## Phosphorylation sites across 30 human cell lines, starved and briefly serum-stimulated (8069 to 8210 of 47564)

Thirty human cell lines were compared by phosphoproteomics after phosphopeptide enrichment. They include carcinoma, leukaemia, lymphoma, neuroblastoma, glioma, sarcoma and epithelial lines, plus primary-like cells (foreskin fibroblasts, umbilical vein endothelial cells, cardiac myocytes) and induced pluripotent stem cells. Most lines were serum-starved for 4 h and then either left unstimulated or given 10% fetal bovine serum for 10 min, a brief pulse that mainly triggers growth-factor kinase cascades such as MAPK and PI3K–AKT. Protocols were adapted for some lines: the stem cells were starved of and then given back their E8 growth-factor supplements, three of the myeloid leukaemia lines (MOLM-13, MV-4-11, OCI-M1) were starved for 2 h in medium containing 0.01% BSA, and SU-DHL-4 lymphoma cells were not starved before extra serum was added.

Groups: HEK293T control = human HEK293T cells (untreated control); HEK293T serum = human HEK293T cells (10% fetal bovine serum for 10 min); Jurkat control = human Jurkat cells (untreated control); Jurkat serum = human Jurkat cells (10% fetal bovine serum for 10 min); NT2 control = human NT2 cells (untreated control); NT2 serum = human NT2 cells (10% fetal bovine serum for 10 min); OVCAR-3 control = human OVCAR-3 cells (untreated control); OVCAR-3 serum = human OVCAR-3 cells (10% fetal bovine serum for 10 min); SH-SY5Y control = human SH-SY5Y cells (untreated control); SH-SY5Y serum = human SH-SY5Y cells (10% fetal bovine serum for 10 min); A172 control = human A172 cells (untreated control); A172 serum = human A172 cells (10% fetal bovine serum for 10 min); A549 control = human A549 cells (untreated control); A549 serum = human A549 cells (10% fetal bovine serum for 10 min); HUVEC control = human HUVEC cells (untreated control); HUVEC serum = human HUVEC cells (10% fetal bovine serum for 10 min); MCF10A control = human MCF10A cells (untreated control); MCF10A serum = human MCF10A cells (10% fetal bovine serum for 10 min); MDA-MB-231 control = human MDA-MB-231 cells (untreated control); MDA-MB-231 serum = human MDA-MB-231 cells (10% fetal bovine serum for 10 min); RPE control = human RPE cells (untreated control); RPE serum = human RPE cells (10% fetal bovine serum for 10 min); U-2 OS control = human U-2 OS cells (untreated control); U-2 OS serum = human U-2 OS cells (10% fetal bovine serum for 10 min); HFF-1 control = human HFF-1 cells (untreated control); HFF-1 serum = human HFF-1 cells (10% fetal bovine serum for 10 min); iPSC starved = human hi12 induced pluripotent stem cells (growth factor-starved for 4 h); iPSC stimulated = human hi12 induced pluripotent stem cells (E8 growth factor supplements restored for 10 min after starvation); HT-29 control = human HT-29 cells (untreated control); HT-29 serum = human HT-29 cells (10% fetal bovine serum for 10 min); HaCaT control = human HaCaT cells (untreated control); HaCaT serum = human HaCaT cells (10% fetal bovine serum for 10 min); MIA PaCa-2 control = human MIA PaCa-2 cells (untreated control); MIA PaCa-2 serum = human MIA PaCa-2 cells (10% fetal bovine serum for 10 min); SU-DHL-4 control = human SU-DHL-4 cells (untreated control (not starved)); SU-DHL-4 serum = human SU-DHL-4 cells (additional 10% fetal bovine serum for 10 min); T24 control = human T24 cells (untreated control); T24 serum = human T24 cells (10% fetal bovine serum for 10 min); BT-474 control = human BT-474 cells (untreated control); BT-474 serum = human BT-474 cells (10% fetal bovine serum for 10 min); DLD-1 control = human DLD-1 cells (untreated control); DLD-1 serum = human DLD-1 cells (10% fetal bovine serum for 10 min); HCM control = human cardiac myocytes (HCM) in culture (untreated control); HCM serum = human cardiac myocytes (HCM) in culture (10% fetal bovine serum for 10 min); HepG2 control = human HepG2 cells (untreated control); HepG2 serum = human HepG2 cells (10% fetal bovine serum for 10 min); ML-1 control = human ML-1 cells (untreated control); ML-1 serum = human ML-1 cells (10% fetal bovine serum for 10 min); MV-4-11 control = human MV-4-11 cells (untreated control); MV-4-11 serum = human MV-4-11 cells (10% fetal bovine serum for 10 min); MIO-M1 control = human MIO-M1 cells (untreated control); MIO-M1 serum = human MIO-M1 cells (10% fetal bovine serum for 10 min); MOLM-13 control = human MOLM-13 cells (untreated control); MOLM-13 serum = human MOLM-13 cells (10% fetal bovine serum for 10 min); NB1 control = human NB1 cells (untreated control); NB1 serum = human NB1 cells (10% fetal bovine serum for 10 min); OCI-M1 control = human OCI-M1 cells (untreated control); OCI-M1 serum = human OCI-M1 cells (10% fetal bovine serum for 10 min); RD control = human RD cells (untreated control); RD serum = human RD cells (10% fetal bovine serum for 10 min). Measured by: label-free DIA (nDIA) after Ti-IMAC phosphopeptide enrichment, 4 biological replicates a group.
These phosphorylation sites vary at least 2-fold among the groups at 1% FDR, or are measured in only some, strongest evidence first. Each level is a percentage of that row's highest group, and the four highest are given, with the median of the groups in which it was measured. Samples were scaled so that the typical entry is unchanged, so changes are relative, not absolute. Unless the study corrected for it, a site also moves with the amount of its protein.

ZNF217 S253 (Zinc finger protein 217) [O75362]: NT2 control (100), iPSC starved (81), iPSC stimulated (69), NT2 serum (67), median of 46 (13); FLNA S2526 (Filamin-A) [P21333]: HCM serum (100), HFF-1 serum (97), HCM control (54), RPE serum (45), median of 48 (2); PXN S322 (Paxillin) [P49023]: A172 control (100), HUVEC control (86), T24 control (81), MCF10A control (80), median of 58 (29); MBD3 S85 (Methyl-CpG-binding domain protein 3) [O95983]: iPSC stimulated (100), iPSC starved (97), NT2 serum (85), NT2 control (80), median of 54 (12); RAB11FIP2 S277 (Rab11 family-interacting protein 2) [Q7L804]: HFF-1 control (100), HFF-1 serum (86), OVCAR-3 serum (46), OVCAR-3 control (39), median of 54 (9); TFIP11 S59 (Tuftelin-interacting protein 11) [Q9UBB9]: Jurkat serum (100), U-2 OS serum (99), U-2 OS control (60), Jurkat control (58), median of 56 (14); CALCOCO2 S315 (Calcium-binding and coiled-coil domain-containing protein 2) [Q13137]: SU-DHL-4 control (100), MDA-MB-231 serum (98), SU-DHL-4 serum (92), BT-474 control (90), median of 58 (18); AHDC1 T1511 (Transcription factor Gibbin) [Q5TGY3]: ML-1 serum (100), RPE serum (86), MIO-M1 serum (72), HCM serum (45), median of 58 (7); UBR4 S1878 (E3 ubiquitin-protein ligase UBR4) [Q5T4S7]: NT2 control (100), iPSC starved (83), iPSC stimulated (81), NT2 serum (72), median of 58 (5); WEE1 S139 (Wee1-like protein kinase) [P30291]: NT2 control (100), iPSC starved (89), NT2 serum (79), iPSC stimulated (70), median of 60 (24); DMD S3623 (Dystrophin) [P11532]: A172 serum (100), MIO-M1 serum (99), RPE serum (73), A172 control (72), median of 40 (23); PLEKHA6 S459 (Pleckstrin homology domain-containing family A member 6) [Q9Y2H5]: MCF10A control (100), HT-29 control (91), HT-29 serum (86), MCF10A serum (62), median of 36 (19); INO80B S9 (INO80 complex subunit B) [Q9C086]: MOLM-13 serum (100), MV-4-11 serum (91), MOLM-13 control (88), MV-4-11 control (87), median of 60 (31); TET2 S1107 (Methylcytosine dioxygenase TET2) [Q6N021]: MOLM-13 control (100), MOLM-13 serum (91), HEK293T control (88), NB1 control (87), median of 46 (24); HECTD1 S1544 (E3 ubiquitin-protein ligase HECTD1) [Q9ULT8]: HepG2 serum (100), HepG2 control (96), SH-SY5Y control (79), SH-SY5Y serum (76), median of 42 (32).
STX7 S205 (Syntaxin-7) [O15400]: OCI-M1 serum (100), OCI-M1 control (71), HUVEC serum (59), RPE serum (40), median of 40 (5); MED1 S1463 (Mediator of RNA polymerase II transcription subunit 1) [Q15648]: ML-1 control (100), BT-474 control (84), BT-474 serum (80), ML-1 serum (63), median of 40 (13); TSHZ3 T586 (Teashirt homolog 3) [Q63HK5]: iPSC starved (100), iPSC stimulated (82), HEK293T control (33), HEK293T serum (14), median of 16 (1); MAP4K4 T1230 (Mitogen-activated protein kinase kinase kinase kinase 4) [O95819]: HCM control (100), HCM serum (93), HepG2 serum (48), HUVEC serum (43), median of 58 (5); TICRR S1334 (Treslin) [Q7Z2Z1]: Jurkat control (100), NT2 serum (86), OCI-M1 serum (86), Jurkat serum (76), median of 54 (15); MED12 S635 (Mediator of RNA polymerase II transcription subunit 12) [Q93074]: MOLM-13 control (100), MOLM-13 serum (93), A172 serum (86), A549 serum (83), median of 58 (46); AKAP13 S2699 (A-kinase anchor protein 13) [Q12802]: MIO-M1 serum (100), HFF-1 serum (99), RPE serum (82), HCM control (77), median of 22 (22); GAB3 S371 (GRB2-associated-binding protein 3) [Q8WWW8]: OCI-M1 control (100), OCI-M1 serum (92), MV-4-11 control (90), MV-4-11 serum (72), median of 22 (26); DLX6 S127 (Homeobox protein DLX-6) [P56179]: NB1 serum (100), NB1 control (86), SH-SY5Y control (29), SH-SY5Y serum (29), median of 22 (5); SF1 S82 (Splicing factor 1) [Q15637]: U-2 OS serum (100), Jurkat serum (68), iPSC stimulated (61), NT2 serum (58), median of 60 (14); ATXN3 S265 (Ataxin-3) [P54252]: HCM serum (100), MV-4-11 control (92), MCF10A serum (70), MV-4-11 serum (63), median of 48 (4); TIAL1 S201 (Nucleolysin TIAR) [Q01085]: ML-1 serum (100), ML-1 control (97), OVCAR-3 control (92), OCI-M1 serum (86), median of 42 (39); POLA2 T127 (DNA polymerase alpha subunit B) [Q14181]: NT2 control (100), NT2 serum (92), Jurkat control (84), Jurkat serum (82), median of 52 (28); IQCE S130 (IQ domain-containing protein E) [Q6IPM2]: HFF-1 serum (100), MIO-M1 serum (92), HFF-1 control (68), HT-29 control (65), median of 54 (24); PML S565 (Protein PML) [P29590]: Jurkat serum (100), Jurkat control (91), A172 control (86), A172 serum (81), median of 44 (15).
SEPTIN9 S332 (Septin-9) [Q9UHD8]: HFF-1 control (100), HFF-1 serum (82), HT-29 serum (81), HT-29 control (66), median of 56 (12); HEATR6 S643 (HEAT repeat-containing protein 6) [Q6AI08]: BT-474 control (100), BT-474 serum (100), SH-SY5Y control (59), SH-SY5Y serum (50), median of 60 (14); ADD1 S59 (Alpha-adducin) [P35611]: HFF-1 serum (100), HFF-1 control (80), RPE control (62), HCM control (54), median of 58 (8); C2CD2 S435 (C2 domain-containing protein 2) [Q9Y426]: HCM control (100), HCM serum (91), MIO-M1 control (62), MIO-M1 serum (58), median of 46 (15); PTK2B Y849 (Protein-tyrosine kinase 2-beta) [Q14289]: SU-DHL-4 control (100), SU-DHL-4 serum (84), MV-4-11 serum (61), MV-4-11 control (56), median of 20 (9); ITPRID2 S92 (Protein ITPRID2) [P28290]: HUVEC control (100), MCF10A control (86), HT-29 serum (75), ML-1 control (74), median of 58 (22); ANAPC5 S195 (Anaphase-promoting complex subunit 5) [Q9UJX4]: iPSC stimulated (100), iPSC starved (78), NT2 serum (62), OCI-M1 control (45), median of 54 (13); PAK2 S55 (Serine/threonine-protein kinase PAK 2) [Q13177]: HFF-1 serum (100), HUVEC control (92), HUVEC serum (90), ML-1 serum (48), median of 60 (16); PACS2 S366 (Phosphofurin acidic cluster sorting protein 2) [Q86VP3]: HCM serum (100), HCM control (61), HT-29 serum (33), HT-29 control (25), median of 22 (4); C15orf39 S354 (Uncharacterized protein C15orf39) [Q6ZRI6]: MV-4-11 serum (100), MV-4-11 control (86), HepG2 control (37), OCI-M1 serum (30), median of 40 (7); MTSS2 S673 (Protein MTSS 2) [Q765P7]: A172 serum (100), HFF-1 serum (82), A172 control (65), HepG2 serum (59), median of 48 (9); ZNF281 T656 (Zinc finger protein 281) [Q9Y2X9]: iPSC stimulated (100), NT2 serum (72), SH-SY5Y control (54), iPSC starved (51), median of 42 (16); CHAMP1 T169 (Chromosome alignment-maintaining phosphoprotein 1) [Q96JM3]: NB1 control (100), SH-SY5Y control (91), NB1 serum (85), SH-SY5Y serum (85), median of 54 (19); MPV17L2 S14 (Mpv17-like protein 2) [Q567V2]: NT2 control (100), MIO-M1 serum (92), NT2 serum (86), Jurkat control (64), median of 40 (13); SRRM2 S2335 (Serine/arginine repetitive matrix protein 2) [Q9UQ35]: HFF-1 serum (100), HCM serum (54), RPE serum (44), ML-1 serum (39), median of 28 (6).
AFF2 T517 (AF4/FMR2 family member 2) [P51816]: SU-DHL-4 control (100), SU-DHL-4 serum (85), Jurkat control (27), Jurkat serum (25), median of 12 (2); FOXK1 S213 (Forkhead box protein K1) [P85037]: HEK293T serum (100), HEK293T control (97), A549 control (89), SH-SY5Y control (89), median of 60 (47); BMS1 S49 (Ribosome biogenesis protein BMS1 homolog) [Q14692]: U-2 OS control (100), HEK293T serum (52), iPSC stimulated (51), U-2 OS serum (46), median of 36 (18); DLX1 S209 (Homeobox protein DLX-1) [P56177]: NB1 serum (100), NB1 control (87), ML-1 serum (59), ML-1 control (48), median of 20 (4); S100PBP S187 (S100P-binding protein) [Q96BU1]: NT2 serum (100), A549 control (83), NT2 control (61), SU-DHL-4 serum (59), median of 50 (15); RHPN2 S639 (Rhophilin-2) [Q8IUC4]: A549 serum (100), DLD-1 serum (89), OVCAR-3 control (67), OVCAR-3 serum (58), median of 50 (9); ISL2 S154 and/or S157 (Insulin gene enhancer protein ISL-2) [Q96A47]: NB1 serum (100), NB1 control (93), HEK293T control (80), HEK293T serum (61), median of 44 (14); APC S908 (Adenomatous polyposis coli protein) [P25054]: OVCAR-3 serum (100), OVCAR-3 control (83), U-2 OS control (74), RD control (61), median of 42 (14); TNS3 S874 (Tensin-3) [Q68CZ2]: HFF-1 control (100), RPE control (60), HFF-1 serum (54), RPE serum (36), median of 48 (7); ARHGEF40 S262 (Rho guanine nucleotide exchange factor 40) [Q8TER5]: HFF-1 control (100), U-2 OS control (99), T24 control (91), RPE control (83), median of 56 (29); UNC13D S150 (Protein unc-13 homolog D) [Q70J99]: MV-4-11 serum (100), MDA-MB-231 control (89), A172 control (88), MV-4-11 control (88), median of 44 (13); MSANTD3 S274 (Myb/SANT-like DNA-binding domain-containing protein 3) [Q96H12]: A172 control (100), A172 serum (94), HepG2 control (54), HepG2 serum (48), median of 60 (18); SLC35G2 S409 (Solute carrier family 35 member G2) [Q8TBE7]: NB1 serum (100), NB1 control (97), A172 control (72), A172 serum (71), median of 42 (20); NCOA6 S926 (Nuclear receptor coactivator 6) [Q14686]: OCI-M1 serum (100), OCI-M1 control (97), BT-474 serum (96), U-2 OS serum (75), median of 32 (41); MYSM1 S110 (Deubiquitinase MYSM1) [Q5VVJ2]: iPSC starved (100), iPSC stimulated (74), NT2 serum (61), NT2 control (59), median of 50 (12).
CBX8 S130 (Chromobox protein homolog 8) [Q9HC52]: Jurkat serum (100), Jurkat control (66), U-2 OS control (39), OCI-M1 serum (36), median of 54 (9); EXOC1 S501 (Exocyst complex component 1) [Q9NV70]: HFF-1 control (100), HUVEC control (71), RPE control (67), A172 control (57), median of 60 (22); PTPN12 S83 (Tyrosine-protein phosphatase non-receptor type 12) [Q05209]: HCM serum (100), HCM control (73), HFF-1 serum (60), HFF-1 control (58), median of 26 (7); SORBS1 T497 (Sorbin and SH3 domain-containing protein 1) [Q9BX66]: HepG2 serum (100), HepG2 control (91), SH-SY5Y control (39), iPSC stimulated (36), median of 36 (13); KIF7 S1332 (Kinesin-like protein KIF7) [Q2M1P5]: NB1 control (100), NB1 serum (93), T24 control (50), HFF-1 control (48), median of 46 (19); NUMA1 T2106 (Nuclear mitotic apparatus protein 1) [Q14980]: T24 control (100), SH-SY5Y control (87), HaCaT control (82), NB1 control (79), median of 56 (23); TP53BP2 T586 (Apoptosis-stimulating of p53 protein 2) [Q13625]: HEK293T control (100), HEK293T serum (77), OVCAR-3 serum (20), OVCAR-3 control (17), median of 40 (3); WWTR1 Y118 (WW domain-containing transcription regulator protein 1) [Q9GZV5]: MIA PaCa-2 control (100), HUVEC serum (95), HUVEC control (67), RPE control (56), median of 38 (8); RB1 S834 (Retinoblastoma-associated protein) [P06400]: A172 serum (100), RPE serum (90), HaCaT serum (78), MCF10A serum (45), median of 36 (8); FUNDC2 S10 (FUN14 domain-containing protein 2) [Q9BWH2]: OVCAR-3 control (100), OVCAR-3 serum (95), T24 control (60), T24 serum (41), median of 36 (11); NSD2 T110 (Histone-lysine N-methyltransferase NSD2) [O96028]: NT2 control (100), NT2 serum (86), DLD-1 serum (79), SH-SY5Y control (76), median of 52 (28); AKAP13 S1731 (A-kinase anchor protein 13) [Q12802]: A549 control (100), A549 serum (86), iPSC stimulated (74), RPE serum (68), median of 36 (15); MED1 S953 (Mediator of RNA polymerase II transcription subunit 1) [Q15648]: SH-SY5Y serum (100), A549 serum (95), HaCaT serum (93), MV-4-11 control (70), median of 56 (19); SRSF5 S231 (Serine/arginine-rich splicing factor 5) [Q13243]: SU-DHL-4 control (100), SU-DHL-4 serum (99), MIA PaCa-2 control (47), HaCaT control (44), median of 16 (16); NHSL1 T1392 (NHS-like protein 1) [Q5SYE7]: HUVEC serum (100), MCF10A serum (80), OVCAR-3 serum (73), HepG2 serum (42), median of 42 (8).
INAVA S246 (Innate immunity activator protein) [Q3KP66]: MCF10A serum (100), MCF10A control (80), HaCaT serum (35), DLD-1 serum (33), median of 28 (5); PPP1R12A S910 (Protein phosphatase 1 regulatory subunit 12A) [O14974]: HFF-1 control (100), HFF-1 serum (92), MIO-M1 serum (88), RPE serum (82), median of 60 (35); DBN1 T346 (Drebrin) [Q16643]: A172 serum (100), A172 control (82), HFF-1 serum (50), NB1 control (45), median of 52 (14); KNL1 S32 (Outer kinetochore KNL1 complex subunit KNL1) [Q8NG31]: NB1 control (100), Jurkat control (99), DLD-1 control (94), NB1 serum (92), median of 58 (32); SERBP1 S234 (SERPINE1 mRNA-binding protein 1) [Q8NC51]: HaCaT control (100), HaCaT serum (92), T24 serum (86), Jurkat control (78), median of 60 (19); ABHD17B S282 (Alpha/beta hydrolase domain-containing protein 17B) [Q5VST6]: MV-4-11 control (100), MV-4-11 serum (84), iPSC starved (52), Jurkat serum (50), median of 52 (7); KLF2 S248 (Krueppel-like factor 2) [Q9Y5W3]: RPE serum (100), HUVEC control (98), RPE control (82), HUVEC serum (82), median of 44 (7); KLF2 T244 (Krueppel-like factor 2) [Q9Y5W3]: RPE serum (100), HUVEC control (98), RPE control (82), HUVEC serum (82), median of 44 (7); TP53BP1 S265 (TP53-binding protein 1) [Q12888]: HFF-1 control (100), HT-29 control (72), HT-29 serum (72), RPE control (64), median of 60 (31); ECPAS S1826 (Proteasome adapter and scaffold protein ECM29) [Q5VYK3]: SH-SY5Y serum (100), OCI-M1 control (97), RD serum (89), iPSC stimulated (86), median of 58 (38); FCHO1 S372 (F-BAR domain only protein 1) [O14526]: MV-4-11 control (100), MV-4-11 serum (98), MOLM-13 control (40), Jurkat control (33), median of 12 (23); PRR12 S651 (Proline-rich protein 12) [Q9ULL5]: iPSC stimulated (100), iPSC starved (66), MOLM-13 control (57), MOLM-13 serum (56), median of 60 (20); DOCK7 S929 (Dedicator of cytokinesis protein 7) [Q96N67]: SH-SY5Y serum (100), HFF-1 serum (92), SH-SY5Y control (89), HFF-1 control (86), median of 52 (23); MYO6 S267 (Unconventional myosin-VI) [Q9UM54]: DLD-1 serum (100), DLD-1 control (90), HT-29 control (84), HaCaT serum (84), median of 40 (27); ARHGAP28 S69 (Rho GTPase-activating protein 28) [Q9P2N2]: A172 serum (100), U-2 OS serum (88), RD serum (87), iPSC stimulated (86), median of 18 (32).
MAP4K1 S421 (Mitogen-activated protein kinase kinase kinase kinase 1) [Q92918]: SU-DHL-4 serum (100), SU-DHL-4 control (91), Jurkat control (87), Jurkat serum (81), median of 10 (62); ARHGAP21 S1418 (Rho GTPase-activating protein 21) [Q5T5U3]: HFF-1 serum (100), HCM serum (100), HCM control (82), HFF-1 control (79), median of 50 (10); SORBS3 S545 (Vinexin) [O60504]: HFF-1 control (100), HCM control (99), RPE control (73), HCM serum (68), median of 58 (18); PALM3 S114 (Paralemmin-3) [A6NDB9]: NT2 control (100), HepG2 control (100), NT2 serum (89), OVCAR-3 control (83), median of 22 (28); SENP2 S333 (Sentrin-specific protease 2) [Q9HC62]: HEK293T control (100), HEK293T serum (93), MCF10A serum (47), OVCAR-3 serum (45), median of 60 (7); SENP1 S132 (Sentrin-specific protease 1) [Q9P0U3]: MV-4-11 control (100), MV-4-11 serum (95), HaCaT serum (26), T24 serum (23), median of 46 (5); USF2 S155 (Upstream stimulatory factor 2) [Q15853]: HFF-1 serum (100), MV-4-11 serum (91), SU-DHL-4 control (89), HCM serum (89), median of 30 (40); PRPF8 S2079 (Pre-mRNA-processing-splicing factor 8) [Q6P2Q9]: HEK293T control (100), HEK293T serum (88), NT2 control (73), Jurkat serum (70), median of 48 (25); TBC1D2B S317 (TBC1 domain family member 2B) [Q9UPU7]: MOLM-13 serum (100), NT2 control (90), MOLM-13 control (86), NT2 serum (86), median of 60 (21); CERT1 S377 (Ceramide transfer protein) [Q9Y5P4]: HCM serum (100), OVCAR-3 serum (89), OVCAR-3 control (78), HCM control (78), median of 60 (26); ZNF638 S1882 (Zinc finger protein 638) [Q14966]: U-2 OS serum (100), U-2 OS control (67), iPSC stimulated (27), OVCAR-3 serum (7), median of 42 (2); SPRED2 S206 (Sprouty-related, EVH1 domain-containing protein 2) [Q7Z698]: MDA-MB-231 serum (100), U-2 OS serum (78), RPE serum (68), MDA-MB-231 control (55), median of 48 (5); SEMA6B S802 (Semaphorin-6B) [Q9H3T3]: HUVEC control (100), HUVEC serum (86), MIA PaCa-2 serum (33), ML-1 serum (21), median of 18 (13); RTKN S543 (Rhotekin) [Q9BST9]: HaCaT control (100), DLD-1 control (99), DLD-1 serum (46), iPSC stimulated (27), median of 48 (5); STAC2 S48 (SH3 and cysteine-rich domain-containing protein 2) [Q6ZMT1]: BT-474 control (100), BT-474 serum (66), NB1 serum (43), NB1 control (41), median of 20 (4).
ZNF638 S1100 (Zinc finger protein 638) [Q14966]: iPSC stimulated (100), U-2 OS serum (90), OCI-M1 serum (71), OCI-M1 control (66), median of 56 (21); USP24 S2080 (Ubiquitin carboxyl-terminal hydrolase 24) [Q9UPU5]: NT2 serum (100), Jurkat control (93), Jurkat serum (92), MCF10A control (78), median of 36 (21); EEIG2 S193 (EEIG family member 2) [Q5T8I3]: Jurkat control (100), Jurkat serum (82), BT-474 control (47), MIO-M1 control (34), median of 52 (7); PHLDA2 S42 (Pleckstrin homology-like domain family A member 2) [Q53GA4]: MDA-MB-231 control (100), HT-29 control (98), HT-29 serum (90), HUVEC control (87), median of 54 (31); CBARP S299 (Voltage-dependent calcium channel beta subunit-associated regulatory protein) [Q8N350]: HFF-1 serum (100), NB1 serum (85), HFF-1 control (79), NB1 control (62), median of 58 (17); SCX S157 (Basic helix-loop-helix transcription factor scleraxis) [Q7RTU7]: RD serum (100), RD control (100), U-2 OS control (30), U-2 OS serum (29), median of 18 (2); NSD2 T115 (Histone-lysine N-methyltransferase NSD2) [O96028]: NT2 control (100), SH-SY5Y control (86), NB1 control (85), SH-SY5Y serum (73), median of 50 (17); HNRNPH1 S272 (Heterogeneous nuclear ribonucleoprotein H) [P31943]: MV-4-11 serum (100), MV-4-11 control (92), MOLM-13 control (75), MOLM-13 serum (73), median of 58 (6); FAM219A S28 (Protein FAM219A) [Q8IW50]: MDA-MB-231 serum (100), HUVEC serum (95), U-2 OS serum (82), U-2 OS control (82), median of 50 (27); FRYL S479 (Protein furry homolog-like) [O94915]: T24 control (100), MIA PaCa-2 control (87), MIA PaCa-2 serum (72), HEK293T serum (50), median of 48 (12); AKT2 S478 (RAC-beta serine/threonine-protein kinase) [P31751]: OVCAR-3 control (100), OVCAR-3 serum (88), HCM serum (43), MIO-M1 serum (39), median of 40 (3); LRPAP1 S247 (Alpha-2-macroglobulin receptor-associated protein) [P30533]: HFF-1 control (100), HFF-1 serum (81), HCM serum (59), RPE serum (48), median of 20 (1); POM121 S396 (Nuclear envelope pore membrane protein POM 121) [Q96HA1]: A172 serum (100), HEK293T control (83), A172 control (68), iPSC starved (68), median of 28 (43); RFX1 S204 (MHC class II regulatory factor RFX1) [P22670]: BT-474 serum (100), BT-474 control (99), OCI-M1 control (53), MCF10A control (52), median of 60 (35); AHNAK2 S102 (Protein AHNAK2) [Q8IVF2]: RPE serum (100), RPE control (93), MIA PaCa-2 control (89), HaCaT control (80), median of 38 (15).
LMNA S603 (Prelamin-A/C) [P02545]: MIO-M1 serum (100), MIO-M1 control (91), HaCaT serum (87), HaCaT control (81), median of 40 (52); CYB5R3 S146 (NADH-cytochrome b5 reductase 3) [P00387]: HFF-1 control (100), HFF-1 serum (74), HCM control (71), HCM serum (60), median of 20 (5); PDS5A T1208 (Sister chromatid cohesion protein PDS5 homolog A) [Q29RF7]: T24 control (100), OCI-M1 control (95), OCI-M1 serum (84), MOLM-13 control (74), median of 32 (36); MAP4 S440 (Microtubule-associated protein 4) [P27816]: HFF-1 control (100), HFF-1 serum (87), HUVEC control (67), HUVEC serum (66), median of 56 (21); CUL4B S193 (Cullin-4B) [Q13620]: T24 control (100), ML-1 control (65), ML-1 serum (55), HEK293T serum (42), median of 60 (8); HIGD1A S8 (HIG1 domain family member 1A, mitochondrial) [Q9Y241]: Jurkat serum (100), Jurkat control (97), OCI-M1 serum (48), OCI-M1 control (43), median of 40 (11); NIBAN2 S624 (Protein Niban 2) [Q96TA1]: HUVEC serum (100), A172 serum (86), RPE control (79), HUVEC control (67), median of 38 (16); CBX8 S265 (Chromobox protein homolog 8) [Q9HC52]: HepG2 serum (100), U-2 OS serum (98), HepG2 control (95), A549 serum (77), median of 60 (32); DBN1 S142 (Drebrin) [Q16643]: HFF-1 control (100), A172 control (94), A172 serum (90), HUVEC control (82), median of 60 (22); SGO2 T845 (Shugoshin 2) [Q562F6]: RD serum (100), RD control (89), OCI-M1 control (84), MOLM-13 control (77), median of 54 (29); VIM S42 (Vimentin) [P08670]: MIO-M1 control (100), MIA PaCa-2 serum (80), MIA PaCa-2 control (70), MIO-M1 serum (68), median of 46 (27); YLPM1 S756 (YLP motif-containing protein 1) [P49750]: HaCaT serum (100), MIA PaCa-2 serum (94), SH-SY5Y control (91), OVCAR-3 control (81), median of 60 (16); USP51 S26 (Ubiquitin carboxyl-terminal hydrolase 51) [Q70EK9]: NT2 serum (100), NT2 control (78), RD serum (51), RD control (44), median of 22 (7); ANK3 S847 (Ankyrin-3) [Q12955]: iPSC stimulated (100), MCF10A serum (99), MCF10A control (83), iPSC starved (63), median of 38 (10); SLC3A2 S134 (Amino acid transporter heavy chain SLC3A2) [P08195]: iPSC starved (100), A549 control (99), A549 serum (83), iPSC stimulated (72), median of 58 (9).
DDX39A T171 (ATP-dependent RNA helicase DDX39A) [O00148]: OCI-M1 control (100), OCI-M1 serum (85), Jurkat control (70), Jurkat serum (64), median of 52 (6); CENPC S46 (Centromere protein C) [Q03188]: NT2 control (100), SH-SY5Y serum (92), NT2 serum (90), SH-SY5Y control (74), median of 48 (19); PHLDB1 S1017 (Pleckstrin homology-like domain family B member 1) [Q86UU1]: HFF-1 control (100), HUVEC serum (77), HUVEC control (70), RPE control (65), median of 50 (15); RASD1 S232 (Dexamethasone-induced Ras-related protein 1) [Q9Y272]: HCM serum (100), HCM control (84), ML-1 serum (33), ML-1 control (32), median of 16 (4); APPL1 S401 (DCC-interacting protein 13-alpha) [Q9UKG1]: RPE control (100), HCM control (92), HFF-1 control (80), HUVEC control (79), median of 60 (17); DLG5 S1232 (Disks large homolog 5) [Q8TDM6]: RPE serum (100), RPE control (88), ML-1 control (86), MCF10A control (79), median of 50 (22); BMPR2 S863 (Bone morphogenetic protein receptor type-2) [Q13873]: HUVEC serum (100), HUVEC control (89), U-2 OS serum (47), U-2 OS control (46), median of 50 (9).